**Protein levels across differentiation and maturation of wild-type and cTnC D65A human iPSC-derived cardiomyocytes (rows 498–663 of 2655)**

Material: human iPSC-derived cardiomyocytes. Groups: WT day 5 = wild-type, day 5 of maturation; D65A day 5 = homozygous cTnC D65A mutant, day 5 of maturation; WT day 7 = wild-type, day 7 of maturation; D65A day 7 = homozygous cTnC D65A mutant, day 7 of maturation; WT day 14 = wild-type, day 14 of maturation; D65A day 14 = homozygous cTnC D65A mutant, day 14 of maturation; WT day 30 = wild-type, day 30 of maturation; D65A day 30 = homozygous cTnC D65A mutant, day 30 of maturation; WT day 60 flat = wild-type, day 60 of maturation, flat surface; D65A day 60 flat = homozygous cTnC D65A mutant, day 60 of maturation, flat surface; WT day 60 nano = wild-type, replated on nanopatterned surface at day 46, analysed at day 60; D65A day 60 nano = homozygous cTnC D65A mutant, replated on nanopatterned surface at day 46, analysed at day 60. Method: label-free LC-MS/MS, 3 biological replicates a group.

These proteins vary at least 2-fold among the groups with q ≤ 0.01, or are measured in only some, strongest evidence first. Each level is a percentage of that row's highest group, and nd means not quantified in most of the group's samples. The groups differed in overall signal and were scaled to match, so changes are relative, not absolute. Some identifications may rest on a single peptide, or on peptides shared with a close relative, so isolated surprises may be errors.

gene,name,WT day 5,D65A day 5,WT day 7,D65A day 7,WT day 14,D65A day 14,WT day 30,D65A day 30,WT day 60 flat,D65A day 60 flat,WT day 60 nano,D65A day 60 nano
MT-CO1,Cytochrome c oxidase subunit 1,11,6,10,9,18,46,33,44,56,53,100,70
ETFB,Electron transfer flavoprotein subunit beta,14,12,13,14,29,37,72,34,100,24,62,49
POLD1,DNA polymerase,100,89,87,72,32,47,11,10,13,11,6,12
TKT,Transketolase,92,71,100,63,66,46,21,29,12,22,44,27
ORC3,Origin recognition complex subunit 3,78,100,82,52,29,26,14,11,21,11,9,6
DTX3L,E3 ubiquitin-protein ligase DTX3L,7,3,16,4,38,7,16,22,89,38,100,82
MYH1,Myosin-1,2,nd,4,4,3,7,99,8,100,13,57,2
WDHD1,WD repeat and HMG-box DNA-binding protein 1,100,78,55,37,20,26,nd,nd,nd,6,nd,nd
LEFTY2,Left-right determination factor 2,nd,nd,nd,nd,3,6,12,20,37,100,5,28
CPT1A,"Carnitine O-palmitoyltransferase 1, liver isoform",6,nd,3,4,12,10,54,63,51,86,62,100
THOC7,THO complex subunit 7,100,72,79,74,72,43,30,3,54,nd,12,nd
MEX3C,RNA-binding E3 ubiquitin-protein ligase MEX3C,67,100,66,29,16,17,8,3,nd,5,4,20
FUCA1,Tissue alpha-L-fucosidase,15,14,13,10,26,29,48,83,39,100,46,76
RBM15B,Putative RNA-binding protein 15B,37,100,23,44,15,19,7,15,nd,2,4,10
ARL6IP5,PRA1 family protein 3,7,5,11,8,17,32,76,55,57,34,100,62
SYNPO,Synaptopodin,nd,nd,nd,nd,4,8,52,16,63,25,82,100
ZNF281,Zinc finger protein 281,4,4,4,3,2,3,48,7,100,18,27,9
PPP4R3B,Serine/threonine-protein phosphatase 4 regulatory subunit 3B,19,100,24,57,29,32,6,2,5,33,4,10
ANXA3,Annexin A3,13,6,36,27,60,50,90,79,84,48,100,70
AMT,"Aminomethyltransferase, mitochondrial",11,14,10,15,40,46,66,67,100,57,68,61
PRKCD,Protein kinase C delta type,100,59,59,42,76,36,nd,nd,nd,nd,8,2
RBM34,RNA-binding protein 34,31,100,22,55,11,4,3,7,55,4,4,3
PDHB,"Pyruvate dehydrogenase E1 component subunit beta, mitochondrial",10,11,16,15,26,35,60,50,86,50,100,66
NES,Nestin,12,31,25,61,20,27,100,43,30,5,30,61
RRP1B,Ribosomal RNA processing protein 1 homolog B,90,90,85,100,59,57,6,17,17,18,7,3
RFC5,Replication factor C subunit 5,71,100,43,80,56,45,6,17,11,20,14,16
EBNA1BP2,Probable rRNA-processing protein EBP2,13,100,12,41,9,10,3,3,4,5,2,3
DNAJB4,DnaJ homolog subfamily B member 4,12,8,27,21,33,57,74,59,66,64,100,69
P3H1,Prolyl 3-hydroxylase 1,49,29,61,48,59,39,5,28,4,100,43,77
CLGN,Calmegin,2,19,3,42,23,54,33,47,100,71,47,93
NOLC1,Nucleolar and coiled-body phosphoprotein 1,86,50,100,37,34,27,45,33,38,4,34,17
NOP16,Nucleolar protein 16,37,100,10,71,12,6,8,7,nd,2,3,11
CSRP1,Cysteine and glycine-rich protein 1,8,16,23,74,77,57,94,37,92,94,96,100
RBM28,RNA-binding protein 28,88,100,35,69,40,24,4,12,10,11,nd,5
COLGALT2,Procollagen galactosyltransferase 2,4,4,16,100,13,13,12,22,24,38,60,29
RXRA,Retinoic acid receptor RXR-alpha,100,98,60,86,37,31,4,nd,9,13,8,3
PNN,Pinin,31,100,22,80,13,11,3,6,22,4,11,7
FSD1,Fibronectin type III and SPRY domain-containing protein 1,100,66,73,76,53,33,11,21,4,24,10,8
DECR1,"2,4-dienoyl-CoA reductase [(3E)-enoyl-CoA-producing], mitochondrial",5,11,3,15,25,39,29,34,100,53,36,87
PREX1,"Phosphatidylinositol 3,4,5-trisphosphate-dependent Rac exchanger 1 protein",100,86,38,14,7,13,3,7,3,2,11,nd
RIF1,Telomere-associated protein RIF1,100,79,68,60,62,27,11,18,11,12,20,13
FEN1,Flap endonuclease 1,84,100,61,64,39,29,21,16,22,22,22,23
SVIL,Supervillin,9,10,15,30,32,53,100,73,84,45,68,57
TTC4,Tetratricopeptide repeat protein 4,100,53,69,32,6,7,9,nd,nd,2,9,4
BIN1,Myc box-dependent-interacting protein 1,14,14,100,17,81,14,7,5,4,4,8,5
TOP2A,DNA topoisomerase 2-alpha,79,100,66,58,43,28,8,13,14,24,10,15
PDZK1,Na(+)/H(+) exchange regulatory cofactor NHE-RF3,3,nd,14,8,100,10,2,1,33,2,23,nd
PPP2R5A,Serine/threonine-protein phosphatase 2A 56 kDa regulatory subunit alpha isoform,6,4,7,17,18,63,65,100,77,59,58,38
MECP2,Methyl-CpG-binding protein 2,17,10,26,17,45,54,50,47,55,100,65,62
BACE1,Beta-secretase 1,9,6,12,9,23,36,62,45,77,45,100,47
MCM7,DNA replication licensing factor MCM7,74,100,64,63,28,30,23,21,22,20,22,17
DCLK2,Serine/threonine-protein kinase DCLK2,nd,7,4,nd,nd,23,67,66,59,100,38,99
GOT1,"Aspartate aminotransferase, cytoplasmic",8,15,8,21,24,47,69,72,100,48,57,88
L1RE1,LINE-1 retrotransposable element ORF1 protein,54,100,63,46,nd,7,nd,nd,nd,8,nd,4
WDR46,WD repeat-containing protein 46,100,63,100,22,24,17,5,10,3,2,6,4
MAP4,Microtubule-associated protein,2,3,2,2,3,2,50,6,100,7,43,18
NCAPH,Condensin complex subunit 2,98,90,100,61,27,7,19,12,11,9,14,6
LRWD1,Leucine-rich repeat and WD repeat-containing protein 1,100,95,26,57,56,26,4,6,8,7,23,7
STAT3,Signal transducer and activator of transcription 3,16,11,17,15,22,34,55,83,83,75,100,74
ARSA,Arylsulfatase A,12,10,18,11,13,25,75,77,49,37,77,100
ATP5F1D,"ATP synthase F(1) complex subunit delta, mitochondrial",12,9,18,12,29,100,76,96,100,52,68,88
SAE1,SUMO-activating enzyme subunit 1,100,99,92,82,53,45,27,29,11,38,23,31
AFDN,Afadin,45,35,85,56,55,100,95,48,40,1,49,34
ALDOC,Fructose-bisphosphate aldolase C,11,13,12,19,38,36,16,11,100,72,44,97
RBBP4,Histone-binding protein RBBP4,100,83,89,56,32,28,29,30,22,31,20,25
CHDH,"Choline dehydrogenase, mitochondrial",12,8,11,8,31,40,31,22,100,41,41,35
TNFAIP8,Tumor necrosis factor alpha-induced protein 8,11,7,10,6,19,26,49,100,71,86,79,48
PHKA2,"Phosphorylase b kinase regulatory subunit alpha, liver isoform",22,8,21,18,35,40,79,100,96,58,59,76
A0A3B3IRZ5,Coiled-coil domain-containing protein 13,46,47,76,48,100,34,20,26,29,24,13,5
CD99,CD99 antigen,6,2,19,5,100,19,53,13,14,4,52,27
UTP18,U3 small nucleolar RNA-associated protein 18 homolog,56,100,67,96,46,44,13,20,29,21,21,3
MCMBP,Mini-chromosome maintenance complex-binding protein,69,100,47,70,21,33,4,7,18,5,27,10
TMLHE,"Trimethyllysine dioxygenase, mitochondrial",8,10,20,13,30,37,39,43,100,50,38,30
MYOF,Myoferlin,21,16,50,38,100,77,66,46,54,60,53,52
MRPL9,Large ribosomal subunit protein bL9m,12,9,14,13,18,26,54,60,95,100,35,69
RFTN1,"Raft-linking protein, isoform CRA_c",5,6,21,49,44,70,77,100,24,39,89,41
PSME3,Proteasome activator complex subunit 3,91,70,100,93,30,22,30,41,12,22,30,24
MCM6,DNA replication licensing factor MCM6,84,100,38,67,18,18,22,15,20,19,9,18
TFRC,Transferrin receptor protein 1,20,14,32,32,47,63,63,63,66,100,59,71
CALD1,Caldesmon,7,30,15,27,19,9,3,8,21,60,14,100
COL11A2,Collagen alpha-2(XI) chain,2,12,nd,nd,nd,76,nd,37,nd,100,10,23
PPAN-P2RY11,HCG2039996,70,56,100,71,43,47,29,30,3,33,22,31
DHRS4L2,Dehydrogenase/reductase SDR family member 4-like 2,21,10,17,14,31,42,76,62,100,83,91,90
PDLIM1,PDZ and LIM domain protein 1,11,20,13,13,47,24,100,27,91,28,95,58
MAP3K20,Mitogen-activated protein kinase kinase kinase 20,8,13,13,25,23,40,50,43,100,78,58,76
CLCC1,Chloride channel CLIC-like protein 1,10,8,17,7,53,55,41,50,35,100,42,68
MCCC1,"Methylcrotonoyl-CoA carboxylase subunit alpha, mitochondrial",16,10,13,13,29,36,47,41,100,77,73,84
COL5A1,Collagen alpha-1(V) chain,4,17,15,25,45,47,22,41,46,100,32,64
CNOT2,CCR4-NOT transcription complex subunit 2,100,93,62,52,46,27,20,12,9,10,11,15
MICAL2,[F-actin]-monooxygenase MICAL2,5,13,7,21,15,18,42,25,43,65,30,100
UTP14A,U3 small nucleolar RNA-associated protein 14 homolog A,36,100,17,37,14,3,4,13,3,13,14,6
NIPSNAP3B,Protein NipSnap homolog 3B,5,4,10,9,9,11,38,30,100,48,80,61
ZCCHC8,Zinc finger CCHC domain-containing protein 8,85,100,48,100,30,14,18,21,22,19,4,12
RDH13,Retinol dehydrogenase 13,9,4,23,4,23,63,41,92,75,47,100,77
WBP4,WW domain-binding protein 4,35,100,17,18,12,34,11,12,nd,3,9,nd
PRKAA1,5'-AMP-activated protein kinase catalytic subunit alpha-1,9,10,9,10,25,24,58,73,100,79,51,81
PLA2G4C,Cytosolic phospholipase A2 gamma,2,25,3,27,25,30,39,35,100,29,59,52
ZC3H7A,Zinc finger CCCH domain-containing protein 7A,60,100,74,51,42,43,4,30,3,21,41,14
NPNT,Nephronectin,nd,nd,nd,nd,2,7,27,15,100,88,32,20
DPH7,Diphthine methyltransferase,94,100,42,39,40,28,14,13,nd,5,26,1
MAGED1,Melanoma-associated antigen D1,48,28,100,57,53,37,4,45,2,44,31,17
OPTN,Optineurin,5,13,11,16,21,32,77,80,40,90,100,76
FLNA,Filamin-A,61,69,44,58,70,38,12,16,26,100,40,90
ARHGAP18,Rho GTPase-activating protein 18,66,29,100,14,41,28,4,4,3,19,15,14
EML2,Echinoderm microtubule-associated protein-like 2,12,10,4,15,47,43,68,36,100,73,50,96
NET1,Neuroepithelial cell-transforming gene 1 protein,39,39,100,27,15,13,nd,nd,5,nd,nd,5
NECTIN2,Nectin-2,29,100,19,32,8,4,3,nd,nd,6,6,nd
SPATA20,Spermatogenesis-associated protein 20,7,7,7,3,28,12,11,32,100,56,52,82
RAB9B,Ras-related protein Rab-9B,nd,2,nd,nd,8,49,nd,9,60,100,71,62
ACSF3,"Malonate--CoA ligase ACSF3, mitochondrial",10,12,7,12,27,32,100,31,65,49,54,44
ZC3H18,Zinc finger CCCH domain-containing protein 18,68,100,59,52,32,22,16,21,24,4,30,18
CENPK,Centromere protein K,76,61,100,50,43,28,34,28,5,25,23,28
FH,"Fumarate hydratase, mitochondrial",13,14,19,15,29,46,56,59,100,47,70,67
RASSF4,Ras association domain-containing protein 4,10,4,20,32,87,87,41,100,31,70,94,55
ATP5F1C,"ATP synthase F(1) complex subunit gamma, mitochondrial",16,13,15,15,36,55,55,45,100,47,80,53
EPB41L3,Band 4.1-like protein 3,18,22,19,23,35,49,100,93,86,46,62,60
RPS6KA1,Ribosomal protein S6 kinase alpha-1,87,81,64,57,100,55,14,14,5,8,17,6
PLEKHA7,Pleckstrin homology domain-containing family A member 7,9,8,14,17,24,29,81,67,100,41,49,67
PPM1K,Protein phosphatase Mn(2+)-dependent 1K,3,nd,nd,6,8,20,54,29,100,76,80,45
SMARCE1,SWI/SNF-related matrix-associated actin-dependent regulator of chromatin subfamily E member 1,19,100,21,36,10,5,7,6,7,6,3,9
CHST14,Carbohydrate sulfotransferase 14,11,13,4,nd,11,36,nd,24,100,86,12,nd
A1CF,APOBEC1 complementation factor,4,3,3,2,100,nd,3,nd,nd,nd,nd,nd
SIN3A,Paired amphipathic helix protein Sin3a,69,100,71,76,44,40,15,25,22,7,9,10
PCCA,"Propionyl-CoA carboxylase alpha chain, mitochondrial",8,9,14,7,47,74,35,39,100,45,68,36
MAPK8IP3,C-Jun-amino-terminal kinase-interacting protein 3,6,27,15,17,32,52,81,60,63,25,42,100
SMYD2,N-lysine methyltransferase SMYD2,3,10,3,15,16,12,100,41,74,34,28,62
CBSL,Cystathionine beta-synthase-like protein,83,60,76,62,37,23,64,7,100,12,19,16
MAN2A1,Alpha-mannosidase 2,61,32,100,43,79,38,8,7,10,17,6,9
CAT,Catalase,14,13,25,18,52,39,74,97,100,64,79,65
RAP1A,Ras-related protein Rap-1A,13,4,51,6,76,83,56,49,69,96,37,100
PUS7,Pseudouridylate synthase 7 homolog,100,95,78,71,34,49,15,18,7,21,19,14
KIF13A,Kinesin-like protein KIF13A,11,7,21,16,21,25,79,85,64,76,100,56
BMP7,Bone morphogenetic protein 7,5,nd,nd,6,32,58,42,61,91,100,48,19
MAN2C1,Alpha-mannosidase 2C1,11,12,9,9,20,44,62,75,61,100,60,74
PCNA,Proliferating cell nuclear antigen,73,100,39,54,17,22,40,4,22,15,14,6
ALAD,Delta-aminolevulinic acid dehydratase,4,14,5,22,29,20,16,39,46,43,22,100
PRKAB1,5'-AMP-activated protein kinase subunit beta-1,19,22,16,24,27,44,95,100,46,65,61,62
DPF2,Zinc finger protein ubi-d4,76,100,48,48,26,33,10,5,4,10,35,8
PCBD2,Pterin-4-alpha-carbinolamine dehydratase 2,17,16,15,13,23,33,85,70,100,81,82,74
FAM98C,Protein FAM98C,9,5,15,7,15,23,59,82,89,54,100,90
WFS1,Wolframin,16,7,19,5,47,44,68,29,88,87,100,65
CYFIP2,Cytoplasmic FMR1-interacting protein 2,3,4,5,12,21,33,50,80,100,53,21,39
ADGRG6,Adhesion G-protein coupled receptor G6,6,9,56,16,100,15,nd,nd,10,3,nd,nd
MPC1,Mitochondrial pyruvate carrier 1,4,nd,10,4,19,20,41,23,39,20,90,100
LYAR,Cell growth-regulating nucleolar protein,100,95,87,90,50,42,11,24,12,22,26,15
DIS3,Exosome complex exonuclease RRP44,76,100,98,85,64,40,10,25,15,25,24,23
MIB2,RING-type E3 ubiquitin transferase,20,5,28,43,52,79,99,81,68,100,75,77
ATP5MG,"ATP synthase F(0) complex subunit g, mitochondrial",6,5,11,6,16,25,44,36,50,52,100,46
IGFBP7,Insulin-like growth factor-binding protein 7,nd,2,nd,nd,100,20,5,2,nd,12,10,30
WRAP53,Telomerase Cajal body protein 1,100,76,45,73,25,16,9,14,8,16,9,8
TXLNG,Gamma-taxilin,100,60,80,63,35,43,25,28,9,17,7,13
BMS1,Ribosome biogenesis protein BMS1 homolog,96,100,62,72,51,53,15,21,12,26,13,10
SNAP91,Clathrin coat assembly protein AP180,2,nd,nd,nd,2,nd,18,30,36,65,67,100
EHD4,EH domain-containing protein 4,16,10,17,18,38,56,61,50,88,61,100,56
MSH6,DNA mismatch repair protein Msh6,100,59,54,48,41,24,18,18,19,19,15,13
HADH,"Hydroxyacyl-coenzyme A dehydrogenase, mitochondrial",10,15,13,16,23,29,30,30,100,53,35,50
MPHOSPH10,U3 small nucleolar ribonucleoprotein protein MPP10,66,100,34,74,20,15,12,11,10,7,3,9
SOWAHC,Ankyrin repeat domain-containing protein SOWAHC,19,3,26,18,49,62,49,36,100,89,58,89
UBA2,SUMO-activating enzyme subunit 2,79,100,53,89,43,16,18,10,15,26,17,22
SPR,Sepiapterin reductase,18,10,11,5,31,30,35,100,58,47,63,44
VDAC1,Non-selective voltage-gated ion channel VDAC1,21,17,19,21,46,48,60,51,100,55,84,63
PRIM2,DNA primase large subunit,100,91,12,54,9,9,2,9,12,12,7,8
MYO5B,Unconventional myosin-Vb,27,34,49,36,100,56,7,14,nd,4,39,nd
GPC1,Glypican-1,3,15,7,29,18,84,79,63,81,65,100,64
SCML2,Sex comb on midleg-like protein 2,90,100,59,36,15,16,12,10,5,15,16,14
HSPB2,Heat shock protein beta-2,22,22,23,22,22,23,100,36,35,17,28,11